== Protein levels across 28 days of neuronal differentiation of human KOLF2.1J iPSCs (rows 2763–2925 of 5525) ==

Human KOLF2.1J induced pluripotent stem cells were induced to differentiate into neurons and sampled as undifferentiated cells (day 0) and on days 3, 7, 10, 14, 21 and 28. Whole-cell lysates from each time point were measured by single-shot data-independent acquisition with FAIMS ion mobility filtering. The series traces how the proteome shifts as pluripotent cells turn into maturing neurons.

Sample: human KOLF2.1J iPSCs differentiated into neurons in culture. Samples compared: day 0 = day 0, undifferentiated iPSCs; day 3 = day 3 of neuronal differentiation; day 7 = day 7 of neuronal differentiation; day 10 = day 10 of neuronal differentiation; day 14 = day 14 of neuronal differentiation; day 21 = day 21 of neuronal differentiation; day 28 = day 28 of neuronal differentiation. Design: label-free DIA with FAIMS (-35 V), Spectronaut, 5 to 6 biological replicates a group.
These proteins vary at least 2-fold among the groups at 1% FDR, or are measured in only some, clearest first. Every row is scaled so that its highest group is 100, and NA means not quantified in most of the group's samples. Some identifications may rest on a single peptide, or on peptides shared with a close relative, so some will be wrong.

gene	day 0	day 3	day 7	day 10	day 14	day 21	day 28
RCOR1	100	74	39	24	20	16	28
UBL5	100	96	51	21	7	36	43
ME2	46	51	76	100	98	99	93
TUBGCP3	66	100	82	68	61	49	43
EFHD2	100	79	37	46	60	72	90
NYNRIN	100	96	38	25	20	27	NA
DNAJB4	53	100	35	36	40	51	64
COG7	10	12	55	54	66	100	44
RPL3L	100	93	81	35	27	28	22
ACAD10	69	100	65	51	41	32	25
MMUT	47	72	90	94	86	93	100
ZC3H3	100	44	28	NA	NA	NA	NA
UXT	93	100	37	42	40	33	21
UBAC2	100	74	57	44	38	37	33
XRCC3	100	73	33	19	14	NA	NA
NDST2	11	22	46	42	58	100	100
STYX	100	27	NA	NA	11	NA	NA
KDM5B	60	100	100	63	50	50	42
SH3GLB1	31	30	44	60	72	92	100
MEGF9	NA	NA	26	47	82	91	100
TTLL12	100	48	32	32	35	37	34
EIF3C	100	90	55	51	38	38	39
VCPIP1	43	48	58	77	89	97	100
LGALSL	38	16	NA	36	70	91	100
PLCXD2	NA	21	71	91	97	100	47
C2CD2	44	25	NA	NA	31	78	100
ZRANB2	99	100	69	52	44	36	33
TM7SF3	100	85	15	NA	NA	NA	NA
FRMD6	19	100	46	21	12	NA	NA
DEK	92	100	73	50	45	38	49
NOS1AP	100	14	NA	NA	NA	NA	NA
DIDO1	93	100	85	57	45	44	40
TPR	100	100	89	59	46	40	40
ALAS1	100	30	10	NA	NA	NA	NA
UROD	100	91	39	53	39	33	31
DLL4	NA	19	100	92	61	44	NA
APC	47	39	50	55	53	75	100
SMYD5	100	47	33	47	56	57	49
DENND1B	NA	20	100	87	53	58	42
SETD6	100	51	37	31	32	27	20
LAMB2	100	53	15	14	8	17	8
PPP1R3D	NA	20	NA	32	72	100	80
AP1G2	100	93	NA	18	16	NA	NA
OSBPL1A	82	100	24	33	37	55	66
GOLGA3	36	42	61	78	80	80	100
MAPK8IP1	29	35	92	89	89	88	100
DPP7	23	11	70	38	54	85	100
FAT1	58	40	33	32	53	70	100
PA2G4	100	98	52	52	47	47	50
DDOST	71	100	82	60	61	48	34
CCDC59	100	80	51	10	NA	NA	39
MTHFR	32	47	63	82	82	100	76
NUP35	100	71	72	54	46	43	38
ZNF512	19	25	100	44	41	42	61
PNKP	100	75	68	60	51	50	38
HSD11B2	100	22	11	10	11	9	18
FAR2	100	21	NA	18	21	45	47
HRAS	22	22	56	58	72	87	100
GPX4	56	44	57	80	90	83	100
CBR4	27	97	100	87	89	59	38
MLH1	100	78	45	34	35	36	30
HGD	NA	16	49	49	100	94	96
ISG15	100	32	10	NA	NA	NA	NA
VCPKMT	35	60	58	86	95	100	99
CLTC	43	48	62	74	78	86	100
TMX1	60	80	100	76	67	51	42
ALS2	39	40	62	80	91	93	100
SERPINB1	41	51	73	97	100	88	66
RPUSD3	100	74	95	62	62	58	33
SH3GL2	23	35	12	30	45	70	100
PAK1IP1	100	84	67	43	31	39	35
MTMR1	42	51	69	96	100	96	92
PDCD2L	100	17	29	54	76	53	35
CENPC	39	100	83	42	35	31	30
NELFA	100	79	61	58	49	41	38
DLG1	90	84	100	90	69	48	40
PAK4	76	88	100	88	66	55	48
SLC6A15	29	15	100	83	61	NA	NA
CNNM2	20	28	33	39	59	71	100
TPRN	100	17	18	22	16	14	NA
CALCOCO2	13	17	100	20	41	38	22
MEF2C	21	100	41	39	32	15	NA
STAT2	80	100	33	23	24	25	31
CISD2	48	41	69	74	82	92	100
YY1	100	96	64	49	41	38	36
NDN	35	16	37	100	84	96	67
ZC4H2	100	64	29	22	12	NA	NA
FAM110A	13	100	59	22	35	17	12
SND1	100	78	52	52	53	51	47
TTK	100	24	4	NA	NA	15	NA
ACTG1	46	21	72	83	100	97	79
MGAT2	94	100	67	43	44	43	37
SDC4	100	14	NA	NA	NA	NA	NA
TBRG4	100	72	39	42	36	35	27
NUP205	84	100	100	63	57	56	47
VAPB	36	37	65	86	97	100	95
FLOT2	47	63	100	78	74	81	81
SCLY	99	100	52	63	60	43	38
NBN	66	100	68	65	51	44	34
NTRK3	NA	23	69	95	100	66	NA
CHML	47	32	52	81	65	100	90
SLC6A8	100	28	40	41	44	55	73
SIRT6	68	100	21	33	21	NA	NA
CKAP2	100	93	22	24	30	39	18
FKBP9	24	100	24	15	9	68	NA
EDRF1	100	83	35	24	26	28	40
RALGPS2	61	51	37	52	81	100	99
COQ6	42	69	100	82	77	78	70
RSAD1	100	36	20	23	15	21	13
EPDR1	46	100	89	88	69	56	49
RACK1	100	85	56	61	53	50	45
GLI2	100	26	NA	NA	NA	NA	NA
TMEM59L	28	NA	41	67	65	65	100
SRCAP	74	100	76	50	46	34	30
ZNF184	58	100	58	37	27	27	NA
KAT6A	26	100	67	42	37	27	16
NQO2	100	64	32	44	45	51	59
GPRIN2	NA	NA	NA	NA	12	59	100
NAT1	23	22	36	24	24	33	100
USP4	100	77	37	41	33	38	36
PDZD4	89	NA	NA	29	36	59	100
ESYT2	43	66	100	72	70	80	86
PIAS4	84	100	67	42	37	38	37
GRSF1	100	65	42	45	42	36	23
ACTB	22	23	54	90	100	78	61
TACC2	33	61	73	89	85	88	100
PUDP	33	44	52	99	100	96	75
SSB	100	67	41	45	43	39	45
EEIG2	17	25	100	67	29	36	42
LIPG	27	40	20	NA	NA	30	100
NGFR	18	71	95	95	79	100	97
NES	33	70	65	83	89	95	100
SH3GL3	24	NA	NA	10	47	74	100
RAB13	100	57	38	18	19	36	13
HIC2	30	100	79	72	65	52	38
RABGEF1	31	40	52	55	58	66	100
TFB1M	51	100	69	25	12	14	26
LIPA	100	43	47	47	43	43	26
CRYZL1	33	22	59	80	67	84	100
PPP1R3E	NA	29	33	35	49	73	100
DPF1	NA	21	35	43	53	59	100
CAMK2A	NA	NA	NA	28	67	100	88
MICALL1	43	79	89	98	100	98	100
GRB7	100	7	NA	NA	NA	NA	NA
TASOR2	91	100	52	37	31	25	26
FASN	100	61	44	50	47	55	64
CROCC	100	80	90	78	57	38	28
EDF1	100	83	53	59	48	44	48
HGS	39	57	80	96	100	94	92
PLCG1	47	65	84	100	92	78	71
MTM1	100	52	33	38	33	35	20
H4C1	38	100	97	58	60	42	45
USP40	39	100	64	49	32	21	NA
VIPAS39	45	63	54	76	82	89	100
ALDOC	100	58	46	43	42	50	96
PIN1	37	52	50	85	100	88	95
SOX13	100	13	13	14	NA	NA	NA
NUP214	100	96	83	58	50	47	37
SPECC1L	46	38	69	99	100	91	80
GNAT3	100	76	77	58	40	26	24
RANBP10	83	100	40	40	34	33	41
PCIF1	26	48	73	100	94	77	61
RAB10	34	30	69	82	87	85	100